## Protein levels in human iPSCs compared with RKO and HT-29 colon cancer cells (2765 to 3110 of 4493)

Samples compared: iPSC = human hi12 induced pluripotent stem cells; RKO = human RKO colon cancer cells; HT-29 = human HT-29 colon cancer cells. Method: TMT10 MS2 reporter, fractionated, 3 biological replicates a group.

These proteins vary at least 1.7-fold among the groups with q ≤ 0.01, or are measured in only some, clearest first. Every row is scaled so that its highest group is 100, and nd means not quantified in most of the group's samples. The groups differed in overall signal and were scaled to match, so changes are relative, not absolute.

| Symbol | iPSC | RKO | HT-29 |
| --- | --- | --- | --- |
| SMNDC1 | 47 | 100 | 49 |
| ZNHIT1 | 35 | 100 | 41 |
| ZFC3H1 | 98 | 48 | 100 |
| CRBN | 99 | 100 | 41 |
| MRM1 | 44 | 45 | 100 |
| SCARB1 | 37 | 100 | 93 |
| DIAPH3 | 100 | 50 | 87 |
| RALGAPB | 79 | 44 | 100 |
| UBASH3B | 46 | 98 | 100 |
| MIGA2 | 37 | 100 | 54 |
| THOC7 | 80 | 49 | 100 |
| SETX | 50 | 100 | 54 |
| USF1 | 69 | 32 | 100 |
| PTPN14 | 100 | 45 | 42 |
| CEP44 | 100 | 34 | 37 |
| EEA1 | 49 | 100 | 56 |
| PNP | 48 | 100 | 71 |
| POGLUT1 | 100 | 44 | 64 |
| TMEM41A | 38 | 100 | 45 |
| PSMF1 | 35 | 44 | 100 |
| CDKAL1 | 100 | 46 | 62 |
| IGSF8 | 100 | 81 | 35 |
| SLC25A12 | 42 | 100 | 36 |
| HAGH | 40 | 100 | 70 |
| COX4I1 | 48 | 100 | 63 |
| PIF1 | 100 | 39 | 65 |
| NOL8 | 49 | 100 | 80 |
| CUL4A | 43 | 100 | 57 |
| IDH3B | 48 | 100 | 86 |
| NUF2 | 100 | 50 | 96 |
| SASH1 | 91 | 36 | 100 |
| ASH2L | 100 | 58 | 47 |
| TMA7 | 36 | 32 | 100 |
| TOR1AIP1 | 50 | 100 | 89 |
| GRN | 40 | 42 | 100 |
| DNAAF2 | 100 | 43 | 48 |
| LEMD2 | 100 | 47 | 69 |
| PLGRKT | 55 | 100 | 46 |
| GET3 | 45 | 100 | 34 |
| YES1 | 58 | 100 | 40 |
| ABL2 | 47 | 100 | 32 |
| CAP2 | 100 | 83 | 38 |
| NUP93 | 80 | 100 | 47 |
| ZNF48 | 100 | 48 | 49 |
| HELZ2 | 35 | 44 | 100 |
| SSBP4 | 39 | 100 | 45 |
| USP5 | 50 | 100 | 77 |
| MARS2 | 48 | 86 | 100 |
| HYOU1 | 100 | 51 | 92 |
| SLC9A7 | 42 | 100 | 35 |
| PDGFRB | 100 | 31 | 23 |
| RBSN | 96 | 100 | 42 |
| ARPC2 | 50 | 100 | 80 |
| EXOSC6 | 69 | 100 | 49 |
| PSMG4 | 59 | 43 | 100 |
| NDUFA9 | 47 | 100 | 49 |
| PIP5K1A | 85 | 100 | 40 |
| DCP1A | 48 | 100 | 85 |
| MRPL47 | 52 | 36 | 100 |
| RPP25 | 39 | 100 | 99 |
| ACOT9 | 85 | 100 | 50 |
| FBXO3 | 43 | 100 | 56 |
| ZNF385A | 39 | 100 | 27 |
| GPI | 49 | 85 | 100 |
| POLR3C | 100 | 77 | 43 |
| GNA13 | 75 | 100 | 45 |
| PSMB5 | 76 | 100 | 40 |
| ZFTRAF1 | 46 | 100 | 70 |
| RPL27A | 58 | 38 | 100 |
| MRPL2 | 67 | 45 | 100 |
| SS18L1 | 41 | 33 | 100 |
| B4GAT1 | 87 | 42 | 100 |
| CAMSAP3 | 68 | 49 | 100 |
| PRMT5 | 84 | 100 | 46 |
| CLIC1 | 50 | 97 | 100 |
| AFM | 100 | 43 | 29 |
| PMM2 | 50 | 61 | 100 |
| ATF6 | 37 | 100 | 41 |
| UBE2D1 | 100 | 93 | 38 |
| FARP1 | 99 | 41 | 100 |
| FAH | 48 | 65 | 100 |
| C1orf174 | 57 | 40 | 100 |
| CANX | 48 | 100 | 59 |
| COA4 | 40 | 100 | 29 |
| MAP4K3 | 100 | 41 | 47 |
| SQLE | 100 | 47 | 88 |
| BCOR | 100 | 47 | 78 |
| ORAI1 | 100 | 57 | 32 |
| COX7B | 61 | 100 | 36 |
| ATAD3A | 48 | 56 | 100 |
| IGF2R | 100 | 50 | 74 |
| SFXN2 | 40 | 66 | 100 |
| DHX30 | 78 | 100 | 50 |
| CUX1 | 51 | 88 | 100 |
| NSD2 | 57 | 51 | 100 |
| ACAD9 | 44 | 100 | 91 |
| MTX3 | 91 | 100 | 29 |
| PPCS | 45 | 100 | 61 |
| KNOP1 | 100 | 51 | 54 |
| IRAK4 | 40 | 100 | 62 |
| DAP | 38 | 63 | 100 |
| TOMM40 | 60 | 51 | 100 |
| PCYT1A | 55 | 48 | 100 |
| RABEPK | 49 | 100 | 42 |
| PIP4K2C | 47 | 100 | 65 |
| ELP3 | 100 | 90 | 43 |
| MECR | 47 | 55 | 100 |
| INTS7 | 70 | 100 | 40 |
| RIOK1 | 100 | 74 | 47 |
| DRG1 | 80 | 100 | 51 |
| PLEKHG3 | 100 | 47 | 79 |
| RUVBL1 | 88 | 49 | 100 |
| CCS | 52 | 45 | 100 |
| TTC19 | 79 | 100 | 40 |
| RNF213 | 83 | 51 | 100 |
| NAAA | 44 | 100 | 31 |
| YTHDC2 | 100 | 50 | 75 |
| CDAN1 | 42 | 100 | 67 |
| KLHL21 | 61 | 100 | 31 |
| RAC1 | 60 | 49 | 100 |
| FNTB | 70 | 15 | 100 |
| MTR | 100 | 50 | 90 |
| YWHAH | 100 | 49 | 62 |
| WARS1 | 64 | 100 | 51 |
| NDUFV2 | 48 | 100 | 60 |
| SPICE1 | 80 | 44 | 100 |
| MICAL3 | 50 | 100 | 44 |
| PFKL | 100 | 49 | 86 |
| CHEK1 | 100 | 55 | 49 |
| NOMO1 | 100 | 35 | 97 |
| WIZ | 64 | 100 | 49 |
| DHODH | 42 | 100 | 50 |
| SDF4 | 50 | 66 | 100 |
| SPTBN2 | 52 | 100 | 52 |
| ARHGDIA | 50 | 71 | 100 |
| PIK3R1 | 49 | 96 | 100 |
| KAT6B | 100 | 66 | 27 |
| TRPT1 | 50 | 33 | 100 |
| CNTLN | 100 | 62 | 21 |
| VPS53 | 46 | 100 | 49 |
| TSFM | 49 | 100 | 98 |
| ARPC3 | 43 | 100 | 64 |
| NTPCR | 67 | 100 | 42 |
| CARNMT1 | 57 | 100 | 43 |
| UCHL5 | 49 | 91 | 100 |
| PSMC1 | 60 | 100 | 51 |
| IL13RA1 | 43 | 44 | 100 |
| SETD1A | 100 | 63 | 45 |
| SMARCA4 | 100 | 51 | 66 |
| EPHB4 | 64 | 49 | 100 |
| MMADHC | 68 | 34 | 100 |
| GOLGA7 | 66 | 100 | 49 |
| LDHA | 46 | 100 | 94 |
| FBXL6 | 52 | 100 | 42 |
| RPLP0/RPLP0P6 | 58 | 100 | 52 |
| TCIRG1 | 33 | 47 | 100 |
| GEMIN8 | 80 | 100 | 39 |
| CSNK1E | 100 | 70 | 43 |
| EIF4A2 | 100 | 65 | 46 |
| TMEM126A | 86 | 41 | 100 |
| LRRFIP2 | 46 | 100 | 60 |
| GFUS | 49 | 61 | 100 |
| SEC22A | 37 | 64 | 100 |
| SLC43A1 | 100 | 32 | 95 |
| PANK2 | 87 | 100 | 44 |
| KIF3B | 49 | 74 | 100 |
| CDC16 | 100 | 72 | 48 |
| BRD3 | 100 | 49 | 54 |
| TRMT2A | 49 | 50 | 100 |
| BCAR3 | 41 | 42 | 100 |
| HEATR1 | 81 | 100 | 48 |
| UBE2O | 100 | 52 | 54 |
| SUOX | 100 | 90 | 43 |
| ARFGAP3 | 50 | 100 | 77 |
| SCAPER | 42 | 64 | 100 |
| PCBP4 | 41 | 100 | 33 |
| RAB5C | 49 | 60 | 100 |
| IDE | 60 | 52 | 100 |
| TRMT11 | 44 | 100 | 69 |
| PDCD5 | 48 | 50 | 100 |
| MAPDA | 85 | 33 | 100 |
| POLD2 | 78 | 47 | 100 |
| SNX13 | 33 | 100 | 42 |
| UBA1 | 51 | 100 | 83 |
| RRM1 | 49 | 100 | 74 |
| DHX38 | 51 | 100 | 49 |
| TNIP2 | 32 | 27 | 100 |
| POLB | 100 | 66 | 37 |
| TMEM106B | 40 | 100 | 88 |
| NHLRC2 | 48 | 100 | 75 |
| CYB5A | 80 | 42 | 100 |
| JMY | 100 | 46 | 75 |
| ACTR1A | 50 | 100 | 57 |
| RAB2A | 50 | 100 | 74 |
| UGT8 | 40 | 100 | 70 |
| GPCPD1 | 46 | 100 | 44 |
| SRSF8 | 42 | 79 | 100 |
| MRPL48 | 51 | 46 | 100 |
| PURB | 44 | 96 | 100 |
| FLNB | 52 | 58 | 100 |
| MRPL19 | 48 | 100 | 51 |
| DPH7 | 50 | 100 | 42 |
| DENND2B | 100 | 37 | 75 |
| CLPTM1 | 100 | 47 | 87 |
| ZBTB33 | 45 | 100 | 80 |
| VPS52 | 49 | 56 | 100 |
| C6orf47 | 67 | 100 | 37 |
| DCPS | 55 | 50 | 100 |
| NACC1 | 100 | 80 | 51 |
| ACAP2 | 59 | 100 | 50 |
| EZR | 87 | 52 | 100 |
| ARMT1 | 71 | 100 | 46 |
| C8orf33 | 47 | 100 | 60 |
| ASPM | 100 | 42 | 54 |
| IFT27 | 100 | 85 | 47 |
| ADGRA2 | 41 | 43 | 100 |
| NUMA1 | 64 | 52 | 100 |
| UGGT1 | 82 | 52 | 100 |
| MEMO1 | 47 | 94 | 100 |
| CHMP1A | 50 | 54 | 100 |
| RMND1 | 46 | 100 | 38 |
| PJA2 | 100 | 43 | 57 |
| MAP3K4 | 100 | 48 | 63 |
| NOC3L | 61 | 100 | 47 |
| SNF8 | 62 | 49 | 100 |
| KDM1A | 100 | 54 | 49 |
| ADNP2 | 100 | 41 | 40 |
| FAM210A | 47 | 96 | 100 |
| MAIP1 | 52 | 100 | 48 |
| PIAS3 | 44 | 100 | 23 |
| PDHX | 82 | 49 | 100 |
| MRPL9 | 70 | 47 | 100 |
| APOOL | 35 | 70 | 100 |
| FAM234A | 100 | 44 | 49 |
| SYNE2 | 100 | 52 | 91 |
| GLG1 | 85 | 51 | 100 |
| SLC25A22 | 51 | 52 | 100 |
| ACAD11 | 71 | 100 | 40 |
| MLLT11 | 100 | nd | 30 |
| FAM8A1 | 70 | 34 | 100 |
| FNDC3A | 49 | 100 | 72 |
| SYNGR2 | 45 | 70 | 100 |
| STX16 | 39 | 57 | 100 |
| PLEKHF2 | 49 | 100 | 35 |
| TRAPPC8 | 100 | 60 | 46 |
| C11orf54 | 35 | 41 | 100 |
| CCDC86 | 49 | 100 | 72 |
| RPAIN | 100 | 41 | 99 |
| AIMP1 | 50 | 55 | 100 |
| ANKRD54 | 40 | 59 | 100 |
| ALKBH5 | 50 | 65 | 100 |
| TECPR2 | 100 | 54 | 34 |
| PMPCA | 52 | 100 | 51 |
| CALCOCO2 | 49 | 75 | 100 |
| GNPTAB | 100 | 39 | 68 |
| EHD4 | 52 | 58 | 100 |
| RUSF1 | 56 | 40 | 100 |
| CCNB1 | 100 | 50 | 50 |
| ARB2A | 67 | 39 | 100 |
| STX12 | 47 | 100 | 85 |
| PRDM10 | 65 | 100 | 34 |
| NFKBIE | 41 | 100 | 84 |
| PARP1 | 100 | 54 | 52 |
| ATXN10 | 100 | 82 | 50 |
| NEMF | 61 | 100 | 50 |
| TRIM3 | 40 | 100 | 59 |
| ARHGAP17 | 100 | 66 | 44 |
| NAP1L1 | 75 | 100 | 50 |
| CS | 52 | 100 | 78 |
| RAPGEF1 | 82 | 100 | 39 |
| NAA10 | 52 | 100 | 82 |
| MROH1 | 33 | 100 | 63 |
| ATAD5 | 57 | 100 | 48 |
| RPS6KA5 | 42 | 63 | 100 |
| ILF3 | 100 | 97 | 53 |
| GDPD1 | 23 | 100 | 30 |
| HID1 | 45 | 100 | 87 |
| YTHDC1 | 100 | 51 | 80 |
| ABCF1 | 100 | 53 | 100 |
| HSCB | 52 | 100 | 44 |
| METTL18 | 69 | 100 | 39 |
| CCDC88C | 100 | 52 | 69 |
| TRAF3IP1 | 75 | 100 | 46 |
| DPP9 | 51 | 100 | 81 |
| VTI1A | 47 | 54 | 100 |
| BROX | 64 | 46 | 100 |
| AKT1 | 46 | 100 | 87 |
| CARS | 82 | 41 | 100 |
| POLR3E | 74 | 100 | 46 |
| RAD51AP1 | 59 | 100 | 46 |
| TAB2 | 100 | 46 | 84 |
| RCL1 | 71 | 100 | 49 |
| PICALM | 49 | 54 | 100 |
| NKAP | 34 | 100 | 38 |
| SORBS3 | 50 | 100 | 39 |
| MASTL | 100 | 74 | 49 |
| GAA | 100 | 95 | 47 |
| NUP58 | 45 | 100 | 62 |
| RIN1 | 48 | 100 | 97 |
| TTF1 | 69 | 100 | 40 |
| LAP3 | 49 | 65 | 100 |
| PROSER2 | 64 | 46 | 100 |
| CDK8/CDK19 | 45 | 82 | 100 |
| CUEDC2 | 100 | 77 | 34 |
| AHCYL2 | 86 | 100 | 41 |
| ERVK3-1 | 49 | 100 | 100 |
| ADPGK | 48 | 62 | 100 |
| UBE4B | 100 | 52 | 70 |
| MYBBP1A | 77 | 100 | 52 |
| JAK1 | 47 | 100 | 71 |
| WDR43 | 67 | 100 | 48 |
| SMIM26 | 39 | 100 | 46 |
| URB1 | 53 | 100 | 53 |
| SUMO2 | 100 | 49 | 95 |
| FASN | 100 | 53 | 59 |
| CLMN | 30 | 38 | 100 |
| SKIC8 | 57 | 47 | 100 |
| MRTO4 | 47 | 100 | 68 |
| NFU1 | 79 | 100 | 46 |
| BCCIP | 52 | 100 | 89 |
| PDIA6 | 73 | 50 | 100 |
| SPATS2 | 39 | 100 | 77 |
| BAD | 38 | 56 | 100 |
| ARHGAP1 | 88 | 51 | 100 |
| CSTB | 47 | 44 | 100 |
| MAX | 63 | 100 | 46 |
| ITSN2 | 50 | 91 | 100 |
| SPIN1 | 100 | 62 | 49 |
| UBP1 | 39 | 87 | 100 |
| NAA40 | 51 | 40 | 100 |
| ANKRD50 | 53 | 100 | 45 |
| RAB14 | 47 | 100 | 53 |
| GOLM2 | 50 | 100 | 73 |
| SMAP | 100 | 49 | 67 |
| TP53RK | 57 | 100 | 42 |
| SMARCC1 | 100 | 53 | 61 |
| EPN2 | 100 | 91 | 46 |
| MAGED1 | 100 | 50 | 75 |
| RHPN2/RHPN2P1 | 67 | 45 | 100 |
| SMCR8 | 100 | 53 | 47 |
| SLC44A1 | 74 | 45 | 100 |
| LRRC57 | 38 | 57 | 100 |
| KIF20B | 100 | 52 | 76 |
| APEX1 | 100 | 79 | 53 |
| VPS13A | 46 | 100 | 47 |
| HPRT1 | 49 | 100 | 63 |